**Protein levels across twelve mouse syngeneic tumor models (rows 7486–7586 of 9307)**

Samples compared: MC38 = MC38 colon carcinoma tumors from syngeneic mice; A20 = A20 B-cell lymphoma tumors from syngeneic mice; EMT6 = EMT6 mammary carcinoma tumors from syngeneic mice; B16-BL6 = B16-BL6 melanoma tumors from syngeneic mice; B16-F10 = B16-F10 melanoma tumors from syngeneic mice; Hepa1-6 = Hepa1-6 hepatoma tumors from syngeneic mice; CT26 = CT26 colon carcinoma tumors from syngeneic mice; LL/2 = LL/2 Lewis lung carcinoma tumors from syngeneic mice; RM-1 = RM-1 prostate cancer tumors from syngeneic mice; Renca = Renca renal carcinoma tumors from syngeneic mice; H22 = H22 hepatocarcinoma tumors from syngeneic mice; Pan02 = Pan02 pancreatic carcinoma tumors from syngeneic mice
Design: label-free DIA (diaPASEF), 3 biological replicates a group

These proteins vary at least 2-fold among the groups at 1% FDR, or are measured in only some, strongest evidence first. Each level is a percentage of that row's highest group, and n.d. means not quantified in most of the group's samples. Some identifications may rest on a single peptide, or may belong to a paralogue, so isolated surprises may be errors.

| Symbol | Description | MC38 | A20 | EMT6 | B16-BL6 | B16-F10 | Hepa1-6 | CT26 | LL/2 | RM-1 | Renca | H22 | Pan02 |
| --- | --- | --- | --- | --- | --- | --- | --- | --- | --- | --- | --- | --- | --- |
| Hdhd2 | Haloacid dehalogenase-like hydrolase domain-containing protein 2 | 69 | 82 | 59 | 61 | 32 | 100 | 70 | 59 | 42 | 65 | 63 | 81 |
| Nup42 | Nucleoporin NUP42 | 54 | 100 | 43 | 60 | 94 | 57 | 51 | 55 | 62 | 39 | 44 | 51 |
| Ints6l | Integrator complex subunit 6-like | 60 | 93 | 56 | 100 | 83 | 42 | 58 | 51 | 31 | 62 | 61 | 57 |
| Cct8 | T-complex protein 1 subunit theta | 63 | 71 | 71 | 58 | 53 | 62 | 56 | 47 | 52 | 52 | 100 | 49 |
| Gpr34 | Probable G-protein coupled receptor 34 | 36 | n.d. | 38 | n.d. | n.d. | n.d. | 18 | 34 | n.d. | 57 | n.d. | 100 |
| Afg2a | ATPase family gene 2 protein homolog A | 78 | 94 | 65 | 63 | 68 | 56 | 53 | 100 | 62 | 52 | 62 | 50 |
| Rps4x | Small ribosomal subunit protein eS4 | 100 | 68 | 67 | 46 | 45 | 83 | 78 | 81 | 97 | 47 | 61 | 71 |
| Polr2b | DNA-directed RNA polymerase II subunit RPB2 | 62 | 100 | 53 | 60 | 65 | 58 | 73 | 74 | 82 | 48 | 66 | 61 |
| Phf2 | Lysine-specific demethylase PHF2 | 54 | 81 | 98 | 68 | 84 | 70 | 77 | 84 | 100 | 44 | 46 | 85 |
| Aurkaip1 | Small ribosomal subunit protein mS38 | 37 | 55 | n.d. | 87 | 73 | 31 | n.d. | 46 | 40 | 100 | 22 | 31 |
| Smg6 | Telomerase-binding protein EST1A | 70 | 56 | 60 | 55 | 72 | 100 | 55 | 82 | 95 | 49 | 73 | 66 |
| Dcp1a | mRNA-decapping enzyme 1A | 48 | 95 | 70 | 54 | 62 | 100 | 74 | 57 | 99 | 98 | 52 | 48 |
| Tlk2 | Serine/threonine-protein kinase tousled-like 2 | 49 | 98 | 45 | 79 | 75 | 81 | 56 | 75 | 100 | 57 | 95 | 53 |
| Ndufa2 | NADH dehydrogenase [ubiquinone] 1 alpha subcomplex subunit 2 | 50 | 49 | 42 | 56 | 100 | 39 | 62 | 36 | 38 | 78 | 39 | 44 |
| Mybl2 | Myb-related protein B | 29 | 100 | n.d. | 30 | 25 | 26 | 51 | 49 | 47 | 15 | 69 | n.d. |
| Gtf2h5 | General transcription factor IIH subunit 5 | 81 | 100 | 43 | 38 | 69 | 73 | 51 | 48 | 67 | 50 | 78 | 40 |
| Hsf1 | Heat shock factor protein 1 | 53 | 94 | 60 | 60 | 51 | 59 | 100 | 73 | 72 | 48 | 95 | 83 |
| Smarcd3 | SWI/SNF-related matrix-associated actin-dependent regulator of chromatin subfamily D member 3 | 50 | 100 | 68 | 78 | 48 | 60 | 75 | 69 | 84 | 44 | 39 | 98 |
| Ykt6 | Synaptobrevin homolog YKT6 | 65 | 46 | 75 | 98 | 56 | 79 | 48 | 74 | 56 | 79 | 84 | 100 |
| Znf146 | Zinc finger protein OZF | 55 | 94 | 32 | 46 | 57 | 100 | 81 | 47 | 64 | 33 | 39 | 53 |
| Sox5 | Transcription factor SOX-5 | n.d. | n.d. | n.d. | 100 | 66 | 14 | 25 | n.d. | n.d. | n.d. | n.d. | n.d. |
| Ccdc12 | Coiled-coil domain-containing protein 12 | 56 | 100 | 40 | 53 | 79 | 42 | 50 | 65 | 77 | 47 | 85 | 40 |
| Herc6 | E3 ISG15--protein ligase Herc6 | 34 | 31 | 69 | 100 | 70 | 40 | 51 | 52 | 92 | 32 | 71 | 61 |
| Scmh1 | Polycomb protein SCMH1 | 37 | 88 | 100 | 77 | 69 | 61 | 75 | n.d. | 73 | 24 | 67 | 83 |
| Prnd | Prion-like protein doppel | 23 | 35 | 27 | 23 | 42 | 37 | 100 | 84 | 33 | 15 | 15 | 39 |
| Rhoh | Rho-related GTP-binding protein RhoH | 17 | 100 | n.d. | n.d. | n.d. | 18 | 24 | 21 | n.d. | n.d. | n.d. | 20 |
| Azi2 | 5-azacytidine-induced protein 2 | 81 | 32 | 69 | 49 | 57 | 63 | 56 | 100 | 70 | 38 | 43 | 73 |
| Cerk | Ceramide kinase | 56 | 100 | 55 | 69 | 69 | 34 | 38 | 47 | 40 | 88 | 33 | 73 |
| Chmp6 | Charged multivesicular body protein 6 | 81 | 57 | 60 | 98 | 100 | 42 | 74 | 71 | 56 | 62 | 73 | 59 |
| Gatd3 | Glutamine amidotransferase-like class 1 domain-containing protein 3, mitochondrial | 55 | 78 | 53 | 63 | 64 | 56 | 40 | 48 | 44 | 100 | 49 | 68 |
| Mrrf | Ribosome-recycling factor, mitochondrial | 61 | 58 | 44 | 37 | 54 | 77 | 71 | 55 | 42 | 100 | 70 | 37 |
| Deup1 | Deuterosome assembly protein 1 | 51 | 56 | 84 | 79 | 97 | 62 | 44 | 25 | 27 | 100 | 84 | 43 |
| Prom1 | Prominin-1 | 26 | 38 | 46 | 73 | 67 | 100 | 32 | 34 | 27 | 16 | 41 | 61 |
| Eif1ad | Probable RNA-binding protein EIF1AD | 37 | 53 | 68 | 91 | 67 | 89 | 40 | 24 | 44 | 68 | 100 | 46 |
| Ccdc174 | Coiled-coil domain-containing protein 174 | 27 | 61 | 37 | 59 | 56 | 88 | 35 | 29 | 52 | 32 | 100 | n.d. |
| Dpagt1 | UDP-N-acetylglucosamine--dolichyl-phosphate N-acetylglucosaminephosphotransferase | 95 | 59 | 80 | 77 | 100 | 42 | 100 | 55 | 55 | 70 | 54 | 89 |
| Mfhas1 | Malignant fibrous histiocytoma-amplified sequence 1 homolog | 89 | n.d. | 100 | n.d. | 19 | 96 | 41 | 28 | 24 | 29 | n.d. | 84 |
| Gtf2ird1 | General transcription factor II-I repeat domain-containing protein 1 | 40 | 43 | 48 | 56 | 58 | 100 | 31 | 30 | 52 | n.d. | 50 | 45 |
| Hus1b | Checkpoint protein HUS1B | 23 | n.d. | 32 | 100 | 90 | 42 | 38 | 7 | n.d. | n.d. | 14 | 32 |
| Lztr1 | Leucine-zipper-like transcriptional regulator 1 | 88 | 42 | 100 | 61 | 72 | 66 | 59 | 65 | 98 | 70 | 52 | 75 |
| Wiz | Protein Wiz | 50 | 69 | 47 | 78 | 96 | 100 | 62 | 61 | 96 | 52 | 90 | 35 |
| Nlk | Serine/threonine-protein kinase NLK | 54 | n.d. | 91 | 40 | 22 | 57 | 63 | 40 | 26 | 40 | 45 | 100 |
| Prss12 | Neurotrypsin | n.d. | n.d. | n.d. | 79 | 64 | n.d. | 30 | 10 | n.d. | 100 | n.d. | 15 |
| Taf5 | Transcription initiation factor TFIID subunit 5 | 65 | 100 | 60 | 54 | 59 | 67 | 83 | 62 | 74 | 44 | 49 | 51 |
| Ca3 | Carbonic anhydrase 3 | 10 | 40 | 23 | 17 | 16 | 61 | 7 | 21 | 23 | 50 | 68 | 100 |
| Cct2 | T-complex protein 1 subunit beta | 44 | 61 | 73 | 48 | 45 | 58 | 53 | 53 | 54 | 45 | 100 | 48 |
| Plpp5 | Phospholipid phosphatase 5 | 40 | 20 | 80 | 76 | 51 | 30 | 56 | 22 | 61 | 100 | 39 | 47 |
| Tmem109 | Voltage-gated monoatomic cation channel TMEM109 | 100 | 44 | 66 | 95 | 93 | 45 | 69 | 78 | 58 | 94 | 79 | 78 |
| Col11a1 | Collagen alpha-1(XI) chain | n.d. | 12 | 100 | 70 | 72 | n.d. | 62 | 67 | 55 | 15 | 20 | 43 |
| Ccz1 | Vacuolar fusion protein CCZ1 homolog | 69 | 100 | 69 | 68 | 66 | 78 | 65 | 58 | 46 | 86 | 77 | 70 |
| Nfatc4 | Nuclear factor of activated T-cells, cytoplasmic 4 | 65 | 84 | 95 | 19 | 19 | 59 | 49 | 45 | 17 | 41 | 42 | 100 |
| Esrp2 | Epithelial splicing regulatory protein 2 | 24 | n.d. | 30 | 12 | 18 | 100 | 20 | 10 | 19 | 22 | 23 | 25 |
| Ccdc127 | Coiled-coil domain-containing protein 127 | 60 | 66 | 62 | 56 | 90 | 96 | 100 | 94 | 58 | 44 | 51 | 46 |
| Eif2s1 | Eukaryotic translation initiation factor 2 subunit 1 | 60 | 84 | 92 | 65 | 47 | 86 | 59 | 100 | 73 | 56 | 62 | 63 |
| Mtfr1 | Mitochondrial fission regulator 1 | 57 | 91 | 58 | 100 | 96 | 66 | 38 | 78 | 65 | 46 | 40 | 43 |
| Gdpgp1 | GDP-D-glucose phosphorylase 1 | 37 | 55 | 37 | 31 | 35 | 100 | 33 | 43 | 41 | 42 | 56 | 53 |
| Gramd1b | Protein Aster-B | 67 | 40 | 53 | 72 | 70 | 28 | 56 | 100 | 81 | 48 | 36 | 37 |
| Dmac2 | Distal membrane-arm assembly complex protein 2 | 71 | 100 | 68 | 79 | 84 | 73 | 40 | 63 | 88 | 96 | 34 | 75 |
| Vrk2 | Serine/threonine-protein kinase VRK2 | 47 | 59 | 49 | 60 | 69 | 68 | 59 | 86 | 100 | 45 | 83 | 70 |
| Snrpd2 | Small nuclear ribonucleoprotein Sm D2 | 75 | 100 | 54 | 54 | 68 | 63 | 69 | 66 | 78 | 47 | 67 | 60 |
| Nprl3 | GATOR1 complex protein NPRL3 | 43 | 100 | 52 | 62 | 71 | 41 | 67 | 60 | 54 | 47 | 85 | 50 |
| Gtf2a1 | Transcription initiation factor IIA subunit 1 | 68 | 97 | 72 | 62 | 51 | 73 | 41 | 59 | 100 | 58 | 61 | 68 |
| Osbp2 | Oxysterol-binding protein 2 | 100 | 93 | 70 | 63 | 41 | 93 | 61 | 65 | 57 | 50 | 81 | 93 |
| Cdk19 | Cyclin-dependent kinase 19 | 42 | 44 | 44 | 39 | 34 | 100 | 40 | 38 | 46 | 62 | 35 | 49 |
| Rnf217 | E3 ubiquitin-protein ligase RNF217 | 18 | n.d. | 93 | 70 | 56 | 97 | 83 | n.d. | 100 | n.d. | n.d. | 32 |
| Ap4m1 | AP-4 complex subunit mu-1 | 84 | 71 | 92 | 55 | 64 | 83 | 63 | 44 | 74 | 100 | 66 | 69 |
| Meak7 | MTOR-associated protein MEAK7 | 97 | 37 | 67 | 67 | 85 | 51 | 66 | 63 | 54 | 100 | 50 | 47 |
| Trappc10 | Trafficking protein particle complex subunit 10 | 65 | 65 | 87 | 67 | 62 | 82 | 50 | 70 | 45 | 100 | 68 | 83 |
| Babam1 | BRISC and BRCA1-A complex member 1 | 62 | 63 | 65 | 56 | 45 | 100 | 85 | 62 | 63 | 93 | 76 | 78 |
| Tmem219 | Insulin-like growth factor-binding protein 3 receptor | 61 | 56 | 58 | 70 | 94 | 36 | 47 | 30 | 29 | 61 | 100 | 62 |
| Tm2d2 | TM2 domain-containing protein 2 | 84 | 35 | 64 | 95 | 100 | 40 | 42 | 58 | 44 | 51 | 60 | 76 |
| Kmt5c | Histone-lysine N-methyltransferase KMT5C | 29 | 100 | 52 | 31 | 48 | 68 | 24 | 31 | 28 | 19 | 66 | 42 |
| Tmco3 | Transmembrane and coiled-coil domain-containing protein 3 | 59 | 25 | 86 | 100 | 90 | 50 | 54 | 23 | 30 | 38 | 37 | 67 |
| Tm9sf3 | Transmembrane 9 superfamily member 3 | 67 | 50 | 69 | 71 | 100 | 48 | 60 | 53 | 58 | 41 | 34 | 55 |
| Vps11 | Vacuolar protein sorting-associated protein 11 homolog | 53 | 70 | 58 | 59 | 67 | 62 | 53 | 53 | 56 | 100 | 49 | 69 |
| Hus1 | Checkpoint protein HUS1 | 68 | 80 | 55 | 63 | 35 | 100 | 67 | 69 | 58 | 61 | 92 | 63 |
| Pja2 | E3 ubiquitin-protein ligase Praja-2 | 44 | 34 | 51 | 62 | 74 | 51 | 50 | 32 | 100 | 48 | 90 | 43 |
| Pitrm1 | Presequence protease, mitochondrial | 59 | 83 | 63 | 82 | 100 | 80 | 70 | 89 | 94 | 50 | 85 | 46 |
| Pex26 | Peroxisome assembly protein 26 | 62 | 38 | 34 | 66 | 100 | 50 | 40 | 41 | 38 | 47 | 50 | 39 |
| Ints7 | Integrator complex subunit 7 | 57 | 100 | 50 | 67 | 71 | 63 | 65 | 74 | 86 | 66 | 56 | 55 |
| Ccr10 | C-C chemokine receptor type 10 | n.d. | 100 | n.d. | n.d. | n.d. | n.d. | n.d. | n.d. | 32 | 15 | n.d. | n.d. |
| Tial1 | Nucleolysin TIAR | 71 | 100 | 59 | 70 | 68 | 60 | 59 | 60 | 82 | 46 | 54 | 64 |
| P2ry10 | Putative P2Y purinoceptor 10 | 51 | 88 | 49 | 54 | 71 | 70 | 69 | 68 | 97 | 100 | 33 | 56 |
| Fibp | Acidic fibroblast growth factor intracellular-binding protein | 54 | 100 | 64 | 82 | 80 | 66 | 63 | 68 | 41 | 49 | 50 | 58 |
| Prpf6 | Pre-mRNA-processing factor 6 | 62 | 99 | 47 | 53 | 63 | 63 | 75 | 66 | 100 | 53 | 59 | 51 |
| Vps36 | Vacuolar protein-sorting-associated protein 36 | 64 | 68 | 66 | 74 | 61 | 100 | 55 | 61 | 49 | 84 | 70 | 72 |
| Sdc4 | Syndecan-4 | 36 | 27 | 46 | 26 | 24 | 31 | 28 | 34 | 37 | 34 | 100 | 31 |
| Nufip1 | FMR1-interacting protein NUFIP1 | 40 | 100 | 44 | 43 | 47 | 37 | 49 | 54 | 55 | 38 | 74 | 31 |
| Itch | E3 ubiquitin-protein ligase Itchy | 51 | 56 | 65 | 59 | 94 | 100 | 51 | 44 | 70 | 53 | 63 | 42 |
| Ppp1r11 | E3 ubiquitin-protein ligase PPP1R11 | 37 | 78 | 59 | 52 | 38 | 41 | 70 | 45 | 100 | 74 | 75 | 54 |
| Nr2c2ap | Nuclear receptor 2C2-associated protein | 86 | 54 | 52 | 68 | 45 | 95 | 50 | 50 | 38 | 100 | 83 | 44 |
| Padi3 | Protein-arginine deiminase type-3 | n.d. | n.d. | 100 | n.d. | n.d. | n.d. | n.d. | n.d. | n.d. | n.d. | 30 | n.d. |
| Prickle1 | Prickle-like protein 1 | 24 | 52 | 43 | 57 | 100 | 29 | 66 | 37 | 26 | 40 | 36 | 46 |
| Slc30a5 | Proton-coupled zinc antiporter SLC30A5 | 65 | 93 | 49 | 56 | 100 | 48 | 68 | 75 | 59 | 42 | 42 | 53 |
| Cog3 | Conserved oligomeric Golgi complex subunit 3 | 53 | 53 | 85 | 50 | 47 | 100 | 70 | 63 | 61 | 84 | 72 | 97 |
| Cenpx | Centromere protein X | 44 | 100 | 24 | 39 | 48 | 33 | 70 | 75 | 42 | 47 | 100 | 49 |
| Tnfrsf14 | Tumor necrosis factor receptor superfamily member 14 | 63 | 72 | 65 | 25 | 45 | 30 | 71 | 64 | 28 | 37 | 56 | 100 |
| Nek3 | Serine/threonine-protein kinase Nek3 | 31 | 52 | 69 | 78 | 44 | 29 | 18 | 20 | 53 | 100 | 60 | 75 |
| Nudt13 | NAD(P)H pyrophosphatase NUDT13, mitochondrial | 36 | 47 | 30 | 41 | 20 | 24 | 53 | 64 | 31 | 100 | 48 | 41 |
| Eloc | Elongin-C | 74 | 57 | 69 | 67 | 50 | 85 | 65 | 81 | 80 | 77 | 100 | 83 |
| Hbegf | Proheparin-binding EGF-like growth factor | 18 | n.d. | 38 | n.d. | n.d. | 30 | 100 | 27 | 36 | 25 | 35 | 37 |